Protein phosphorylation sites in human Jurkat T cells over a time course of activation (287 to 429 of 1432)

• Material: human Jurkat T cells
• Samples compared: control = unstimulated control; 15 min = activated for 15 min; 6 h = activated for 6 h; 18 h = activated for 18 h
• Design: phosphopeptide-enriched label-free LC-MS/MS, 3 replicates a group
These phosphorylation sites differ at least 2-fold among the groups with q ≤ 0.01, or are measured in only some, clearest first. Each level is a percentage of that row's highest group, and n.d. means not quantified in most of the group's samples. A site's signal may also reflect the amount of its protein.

PHF2 S681 (Lysine-specific demethylase PHF2) [O75151]: control = 79, 15 min = 100, 6 h = 29, 18 h = 75; PSMD1 T273 (26S proteasome non-ATPase regulatory subunit 1) [Q99460]: control = 32, 15 min = 39, 6 h = 26, 18 h = 100; MCM2 S13 (DNA replication licensing factor MCM2) [P49736]: control = 29, 15 min = 87, 6 h = 100, 18 h = 69; CDYL S201 (Chromodomain Y-like protein) [Q9Y232]: control = 26, 15 min = 38, 6 h = 100, 18 h = 33; FOS S374 (Protein c-Fos) [P01100]: control = n.d., 15 min = 34, 6 h = 100, 18 h = 22; H1-3 T147 (Histone H1.3) [P16402]: control = 41, 15 min = 28, 6 h = 95, 18 h = 100; SLA S190 (Src-like-adapter) [Q13239]: control = 35, 15 min = 28, 6 h = n.d., 18 h = 100; PRP4K S142 (Serine/threonine-protein kinase PRP4 homolog) [Q13523]: control = 18, 15 min = n.d., 6 h = 100, 18 h = 77; STK10 T185 (Serine/threonine-protein kinase 10) [O94804]: control = 100, 15 min = 69, 6 h = 24, 18 h = 96; PDCD5 S119 (Programmed cell death protein 5) [O14737]: control = 18, 15 min = 100, 6 h = 71, 18 h = 45; PRPF40A S938 (Pre-mRNA-processing factor 40 homolog A) [O75400]: control = 15, 15 min = 53, 6 h = 100, 18 h = 61; EEF1D S162 (Elongation factor 1-delta) [P29692]: control = 100, 15 min = 80, 6 h = 31, 18 h = 73; THOC2 S1364 (THO complex subunit 2) [Q8NI27]: control = 77, 15 min = 95, 6 h = 12, 18 h = 100; USP39 S46 (Ubiquitin carboxyl-terminal hydrolase 39) [Q53GS9]: control = 27, 15 min = 24, 6 h = 100, 18 h = 26.
ANKS1A S647 (Ankyrin repeat and SAM domain-containing protein 1A) [Q92625]: control = 100, 15 min = 51, 6 h = 27, 18 h = 66; CFL1 S3 (Cofilin-1) [P23528]: control = 62, 15 min = 30, 6 h = 32, 18 h = 100; TOMM20 S138 (Mitochondrial import receptor subunit TOM20 homolog) [Q15388]: control = 34, 15 min = 38, 6 h = 100, 18 h = 14; NUFIP2 S629 (FMR1-interacting protein NUFIP2) [Q7Z417]: control = 31, 15 min = 63, 6 h = 84, 18 h = 100; ACAP2 S581 (Arf-GAP with coiled-coil, ANK repeat and PH domain-containing protein 2) [Q15057]: control = 61, 15 min = 100, 6 h = 23, 18 h = 17; UTP14A S453 (U3 small nucleolar RNA-associated protein 14 homolog A) [Q9BVJ6]: control = 29, 15 min = 41, 6 h = 100, 18 h = 62; PRRC2C S2694 (Protein PRRC2C) [Q9Y520]: control = 44, 15 min = 13, 6 h = 100, 18 h = 17; USP14 S143 (Ubiquitin carboxyl-terminal hydrolase 14) [P54578]: control = 36, 15 min = 100, 6 h = 29, 18 h = 86; UTP3 S368 (Something about silencing protein 10) [Q9NQZ2]: control = 30, 15 min = 37, 6 h = 100, 18 h = 36; PHF14 S835 (PHD finger protein 14) [O94880]: control = 29, 15 min = 100, 6 h = 53, 18 h = 38; SLTM S1002 (SAFB-like transcription modulator) [Q9NWH9]: control = 18, 15 min = 41, 6 h = 100, 18 h = 67; SRRM2 S1404 (Serine/arginine repetitive matrix protein 2) [Q9UQ35]: control = 23, 15 min = 55, 6 h = 65, 18 h = 100; JUND S100 (Transcription factor JunD) [P17535]: control = 28, 15 min = 71, 6 h = 100, 18 h = 60; HNRNPM S575 (Heterogeneous nuclear ribonucleoprotein M) [P52272]: control = 23, 15 min = 74, 6 h = 100, 18 h = 99.
MYBBP1A S11 (Myb-binding protein 1A) [Q9BQG0]: control = 20, 15 min = 73, 6 h = 100, 18 h = 47; MKI67 S1131 (Proliferation marker protein Ki-67) [P46013]: control = 29, 15 min = 85, 6 h = 100, 18 h = 67; NEK9 T333 (Serine/threonine-protein kinase Nek9) [Q8TD19]: control = 100, 15 min = 96, 6 h = 23, 18 h = 42; ASF1B T179 (Histone chaperone ASF1B) [Q9NVP2]: control = 100, 15 min = 43, 6 h = 23, 18 h = 73; RASAL3 S231 (RAS protein activator like-3) [Q86YV0]: control = 100, 15 min = 29, 6 h = 25, 18 h = 75; DDX18 S86 (ATP-dependent RNA helicase DDX18) [Q9NVP1]: control = 42, 15 min = 30, 6 h = 100, 18 h = 21; SRRM2 T2599 (Serine/arginine repetitive matrix protein 2) [Q9UQ35]: control = 100, 15 min = 58, 6 h = 24, 18 h = 59; HJURP S520 (Holliday junction recognition protein) [Q8NCD3]: control = 100, 15 min = 69, 6 h = 53, 18 h = 29; TASOR S673 (Protein TASOR) [Q9UK61]: control = 33, 15 min = 100, 6 h = 21, 18 h = n.d.; MAP1A S1326 (Microtubule-associated protein 1A) [P78559]: control = 100, 15 min = 69, 6 h = 26, 18 h = 67; SOX4 S348 (Transcription factor SOX-4) [Q06945]: control = 14, 15 min = 21, 6 h = 26, 18 h = 100; PCYT1A S323 (Choline-phosphate cytidylyltransferase A) [P49585]: control = 53, 15 min = 72, 6 h = 25, 18 h = 100; DEF6 S590 (Differentially expressed in FDCP 6 homolog) [Q9H4E7]: control = 25, 15 min = 75, 6 h = 57, 18 h = 100; DYNC1LI1 S516 (Cytoplasmic dynein 1 light intermediate chain 1) [Q9Y6G9]: control = 27, 15 min = 60, 6 h = 100, 18 h = 73.
TOR1AIP1 S154 (Torsin-1A-interacting protein 1) [Q5JTV8]: control = 27, 15 min = 64, 6 h = 100, 18 h = 53; SRRM2 S472 and/or S474 (Serine/arginine repetitive matrix protein 2) [Q9UQ35]: control = 100, 15 min = 48, 6 h = 39, 18 h = 26; MECP2 S216 (Methyl-CpG-binding protein 2) [P51608]: control = 23, 15 min = 17, 6 h = 100, 18 h = 23; GRK2 S670 (Beta-adrenergic receptor kinase 1) [P25098]: control = 38, 15 min = 28, 6 h = 100, 18 h = 21; ARHGEF7 S518 (Rho guanine nucleotide exchange factor 7) [Q14155]: control = 33, 15 min = 84, 6 h = 75, 18 h = 100; CARMIL2 S1381 (Capping protein, Arp2/3 and myosin-I linker protein 2) [Q6F5E8]: control = 27, 15 min = 32, 6 h = 100, 18 h = 36; PTPRCAP S99 (Protein tyrosine phosphatase receptor type C-associated protein) [Q14761]: control = 100, 15 min = 57, 6 h = 30, 18 h = 66; NEIL3 S450 (Endonuclease 8-like 3) [Q8TAT5]: control = 79, 15 min = 100, 6 h = 54, 18 h = 28; WBP11 S600 (WW domain-binding protein 11) [Q9Y2W2]: control = 25, 15 min = 100, 6 h = 26, 18 h = n.d.; NCBP1 T21 (Nuclear cap-binding protein subunit 1) [Q09161]: control = 22, 15 min = n.d., 6 h = n.d., 18 h = 100; CAD S1859 (Multifunctional protein CAD) [P27708]: control = 100, 15 min = 72, 6 h = 35, 18 h = 82; EIF4G1 S1231 (Eukaryotic translation initiation factor 4 gamma 1) [Q04637]: control = 34, 15 min = 80, 6 h = 88, 18 h = 100; PPP4R3A S741 (Serine/threonine-protein phosphatase 4 regulatory subunit 3A) [Q6IN85]: control = 30, 15 min = 27, 6 h = 100, 18 h = 28; ZMYM3 S464 (Zinc finger MYM-type protein 3) [Q14202]: control = 26, 15 min = 45, 6 h = 90, 18 h = 100.
SRRM2 S300 (Serine/arginine repetitive matrix protein 2) [Q9UQ35]: control = 32, 15 min = 32, 6 h = 100, 18 h = 23; NCAPH2 S282 (Condensin-2 complex subunit H2) [Q6IBW4]: control = 17, 15 min = 18, 6 h = 100, 18 h = 33; ZC3HC1 S344 (Zinc finger C3HC-type protein 1) [Q86WB0]: control = 35, 15 min = 78, 6 h = 100, 18 h = 66; SRRM2 S575 (Serine/arginine repetitive matrix protein 2) [Q9UQ35]: control = 73, 15 min = 30, 6 h = 100, 18 h = 19; LARP1 S631 (La-related protein 1) [Q6PKG0]: control = 52, 15 min = 47, 6 h = 100, 18 h = 32; NCBP1 S7 (Nuclear cap-binding protein subunit 1) [Q09161]: control = 29, 15 min = 100, 6 h = 83, 18 h = 66; JPT2 S69 (Jupiter microtubule associated homolog 2) [Q9H910]: control = 100, 15 min = 85, 6 h = 23, 18 h = 21; UFD1 S299 (Ubiquitin recognition factor in ER-associated degradation protein 1) [Q92890]: control = 72, 15 min = 100, 6 h = 30, 18 h = 76; SRRM2 S2449 (Serine/arginine repetitive matrix protein 2) [Q9UQ35]: control = 100, 15 min = 79, 6 h = 35, 18 h = 57; LCP1 S257 (Plastin-2) [P13796]: control = 34, 15 min = 74, 6 h = 42, 18 h = 100; AKAP11 S448 (A-kinase anchor protein 11) [Q9UKA4]: control = 29, 15 min = 100, 6 h = 87, 18 h = 83; RBM33 S973 (RNA-binding protein 33) [Q96EV2]: control = 19, 15 min = 100, 6 h = 66, 18 h = 48; DOCK7 S900 (Dedicator of cytokinesis protein 7) [Q96N67]: control = 100, 15 min = 68, 6 h = 14, 18 h = 67; THOC5 S28 (THO complex subunit 5) [Q13769]: control = 66, 15 min = 29, 6 h = 100, 18 h = n.d..
H1-5 T155 (Histone H1.5) [P16401]: control = 51, 15 min = 26, 6 h = 100, 18 h = 50; NUCKS1 S61 (Nuclear ubiquitous casein and cyclin-dependent kinase substrate 1) [Q9H1E3]: control = 25, 15 min = 21, 6 h = 100, 18 h = 19; SMARCA4 S1382 (SWI/SNF-related matrix-associated actin-dependent regulator of chromatin subfamily A member 4) [P51532]: control = 100, 15 min = 48, 6 h = 35, 18 h = 89; PHF3 S125 (PHD finger protein 3) [Q92576]: control = 27, 15 min = 34, 6 h = 100, 18 h = 32; EIF5B S113 (Eukaryotic translation initiation factor 5B) [O60841]: control = 32, 15 min = 98, 6 h = 100, 18 h = 52; STK26 S4 (Serine/threonine-protein kinase 26) [Q9P289]: control = 21, 15 min = 59, 6 h = 100, 18 h = 94; MBP S26 (Myelin basic protein) [P02686]: control = 26, 15 min = 100, 6 h = 46, 18 h = 79; LARP1 S627 (La-related protein 1) [Q6PKG0]: control = 54, 15 min = 48, 6 h = 100, 18 h = 33; HNRNPM S432 (Heterogeneous nuclear ribonucleoprotein M) [P52272]: control = 100, 15 min = 67, 6 h = 33, 18 h = 35; SLC35B2 S427 (Adenosine 3'-phospho 5'-phosphosulfate transporter 1) [Q8TB61]: control = 30, 15 min = 31, 6 h = 66, 18 h = 100; DNMT1 S143 (DNA (cytosine-5)-methyltransferase 1) [P26358]: control = 45, 15 min = 100, 6 h = 62, 18 h = 28; RANBP2 S2804 (E3 SUMO-protein ligase RanBP2) [P49792]: control = 29, 15 min = 99, 6 h = 100, 18 h = 57; FXR1 S423 (RNA-binding protein FXR1) [P51114]: control = 100, 15 min = 80, 6 h = 29, 18 h = 85; TBC1D5 S541 (TBC1 domain family member 5) [Q92609]: control = 100, 15 min = 65, 6 h = 70, 18 h = 30.
REPS1 S170 (RalBP1-associated Eps domain-containing protein 1) [Q96D71]: control = 100, 15 min = 27, 6 h = 34, 18 h = 45; POLD3 S307 (DNA polymerase delta subunit 3) [Q15054]: control = 33, 15 min = 90, 6 h = 96, 18 h = 100; CFTR S1442 and/or S1444 (Cystic fibrosis transmembrane conductance regulator) [P13569]: control = 24, 15 min = 100, 6 h = n.d., 18 h = 51; DYNC1H1 S4368 (Cytoplasmic dynein 1 heavy chain 1) [Q14204]: control = 26, 15 min = 64, 6 h = 100, 18 h = 76; SNW1 S14 (SNW domain-containing protein 1) [Q13573]: control = 22, 15 min = n.d., 6 h = 64, 18 h = 100; TP53BP1 S294 (TP53-binding protein 1) [Q12888]: control = 88, 15 min = 100, 6 h = 31, 18 h = 83; MAP4K5 S335 (Mitogen-activated protein kinase kinase kinase kinase 5) [Q9Y4K4]: control = 100, 15 min = 70, 6 h = 26, 18 h = 51; PRR35 S342 (Proline-rich protein 35) [P0CG20]: control = 100, 15 min = 44, 6 h = 25, 18 h = 50; ARHGEF2 S174 (Rho guanine nucleotide exchange factor 2) [Q92974]: control = 32, 15 min = 68, 6 h = 100, 18 h = 90; NPM1 S218 (Nucleophosmin) [P06748]: control = n.d., 15 min = 15, 6 h = 100, 18 h = n.d.; DHCR7 S14 (7-dehydrocholesterol reductase) [Q9UBM7]: control = 77, 15 min = 100, 6 h = 77, 18 h = 25; GATA3 S162 (Trans-acting T-cell-specific transcription factor GATA-3) [P23771]: control = 36, 15 min = 34, 6 h = 53, 18 h = 100; TMPO S156 (Lamina-associated polypeptide 2, isoforms beta/gamma) [P42167]: control = 91, 15 min = 56, 6 h = 26, 18 h = 100; RANBP1 S60 (Ran-specific GTPase-activating protein) [P43487]: control = 47, 15 min = 100, 6 h = 24, 18 h = 96.
ZC3H11A S290 (Zinc finger CCCH domain-containing protein 11A) [O75152]: control = 24, 15 min = 100, 6 h = 42, 18 h = 44; SEPTIN2 S218 (Septin-2) [Q15019]: control = 100, 15 min = 89, 6 h = 35, 18 h = 95; MAP4 S928 (Microtubule-associated protein 4) [P27816]: control = 100, 15 min = 73, 6 h = 67, 18 h = 37; PGAM1 S14 (Phosphoglycerate mutase 1) [P18669]: control = 100, 15 min = 78, 6 h = 29, 18 h = 68; AP3D1 S688 (AP-3 complex subunit delta-1) [O14617]: control = 100, 15 min = 10, 6 h = n.d., 18 h = n.d.; BCL11A T208 (BCL11 transcription factor A) [Q9H165]: control = 51, 15 min = 100, 6 h = 95, 18 h = 30; SNRNP70 S268 (U1 small nuclear ribonucleoprotein 70 kDa) [P08621]: control = 89, 15 min = 100, 6 h = 16, 18 h = 98; HCLS1 S275 (Hematopoietic lineage cell-specific protein) [P14317]: control = 27, 15 min = 72, 6 h = 86, 18 h = 100; SLC20A1 S277 (Sodium-dependent phosphate transporter 1) [Q8WUM9]: control = 25, 15 min = 58, 6 h = 100, 18 h = 70; MAP1A T2631 (Microtubule-associated protein 1A) [P78559]: control = 100, 15 min = 52, 6 h = 28, 18 h = 49; MAP4 S280 (Microtubule-associated protein 4) [P27816]: control = 30, 15 min = 92, 6 h = 100, 18 h = 71; CEP170 S356 and/or S359 (Centrosomal protein of 170 kDa) [Q5SW79]: control = 100, 15 min = 63, 6 h = 32, 18 h = 85; SRRM2 S566 (Serine/arginine repetitive matrix protein 2) [Q9UQ35]: control = 84, 15 min = 31, 6 h = 100, 18 h = 26; SRRM2 S562 and/or S564 (Serine/arginine repetitive matrix protein 2) [Q9UQ35]: control = 84, 15 min = 31, 6 h = 100, 18 h = 26.
SEC31A S799 (Protein transport protein Sec31A) [O94979]: control = 89, 15 min = 56, 6 h = 26, 18 h = 100; CRTC2 S613 (CREB-regulated transcription coactivator 2) [Q53ET0]: control = 100, 15 min = 67, 6 h = 44, 18 h = 31; KDM2A S692 (Lysine-specific demethylase 2A) [Q9Y2K7]: control = 24, 15 min = 100, 6 h = 85, 18 h = 49; TCF12 S333 (Transcription factor 12) [Q99081]: control = 86, 15 min = 33, 6 h = 45, 18 h = 100; CBX8 S256 (Chromobox protein homolog 8) [Q9HC52]: control = 100, 15 min = 91, 6 h = 43, 18 h = 31; ZDHHC5 S398 (Palmitoyltransferase ZDHHC5) [Q9C0B5]: control = 100, 15 min = 54, 6 h = 25, 18 h = 40; MED14 S617 (Mediator of RNA polymerase II transcription subunit 14) [O60244]: control = 26, 15 min = 45, 6 h = 77, 18 h = 100; UFL1 S458 (E3 UFM1-protein ligase 1) [O94874]: control = 64, 15 min = 85, 6 h = 28, 18 h = 100; SCRIB S1220 (Protein scribble homolog) [Q14160]: control = 100, 15 min = 98, 6 h = 37, 18 h = 49; RBM15B S109 (Putative RNA-binding protein 15B) [Q8NDT2]: control = 22, 15 min = 100, 6 h = 78, 18 h = 64; VAPB S158 (Vesicle-associated membrane protein-associated protein B/C) [O95292]: control = 25, 15 min = 100, 6 h = 43, 18 h = 42; TMEM151B S485 and/or S490 (Transmembrane protein 151B) [Q8IW70]: control = 42, 15 min = 96, 6 h = 20, 18 h = 100; STIM1 S257 (Stromal interaction molecule 1) [Q13586]: control = 100, 15 min = 89, 6 h = 71, 18 h = 36; EVL S349 (Ena/VASP-like protein) [Q9UI08]: control = 28, 15 min = 29, 6 h = 97, 18 h = 100.
GSK3B S9 (Glycogen synthase kinase-3 beta) [P49841]: control = 25, 15 min = n.d., 6 h = n.d., 18 h = 100; CHAF1A S141 (Chromatin assembly factor 1 subunit A) [Q13111]: control = 100, 15 min = 74, 6 h = 28, 18 h = 66; FNBP1 S299 (Formin-binding protein 1) [Q96RU3]: control = 100, 15 min = 76, 6 h = 31, 18 h = 49; NCL S580 (Nucleolin) [P19338]: control = n.d., 15 min = 100, 6 h = 29, 18 h = 30; SRRM1 S290 and/or S292 (Serine/arginine repetitive matrix protein 1) [Q8IYB3]: control = 100, 15 min = 81, 6 h = 25, 18 h = 55; RPL28 S115 (Large ribosomal subunit protein eL28) [P46779]: control = 54, 15 min = 30, 6 h = 100, 18 h = 32; CPSF7 S423 (Cleavage and polyadenylation specificity factor subunit 7) [Q8N684]: control = 84, 15 min = 53, 6 h = 100, 18 h = 25; HDGF S165 (Hepatoma-derived growth factor) [P51858]: control = 100, 15 min = 77, 6 h = 39, 18 h = 78; NAA10 S182 (N-alpha-acetyltransferase 10) [P41227]: control = 100, 15 min = 43, 6 h = 26, 18 h = 38; PML S480 (Protein PML) [P29590]: control = n.d., 15 min = 100, 6 h = 25, 18 h = 61; LCP1 S5 (Plastin-2) [P13796]: control = n.d., 15 min = 100, 6 h = 74, 18 h = 28; DNM1L S616 (Dynamin-1-like protein) [O00429]: control = 27, 15 min = 77, 6 h = 82, 18 h = 100; HACD3 S135 (Very-long-chain (3R)-3-hydroxyacyl-CoA dehydratase 3) [Q9P035]: control = 31, 15 min = 31, 6 h = 76, 18 h = 100; SON S2009 (Protein SON) [P18583]: control = 34, 15 min = 66, 6 h = 100, 18 h = 50.
NUP88 S35 (Nuclear pore complex protein Nup88) [Q99567]: control = 29, 15 min = n.d., 6 h = 87, 18 h = 100; CLIP1 S195 (CAP-Gly domain-containing linker protein 1) [P30622]: control = 100, 15 min = 64, 6 h = 31, 18 h = 100; HMGA1 S102 (High mobility group protein HMG-I/HMG-Y) [P17096]: control = 24, 15 min = 33, 6 h = 100, 18 h = 30.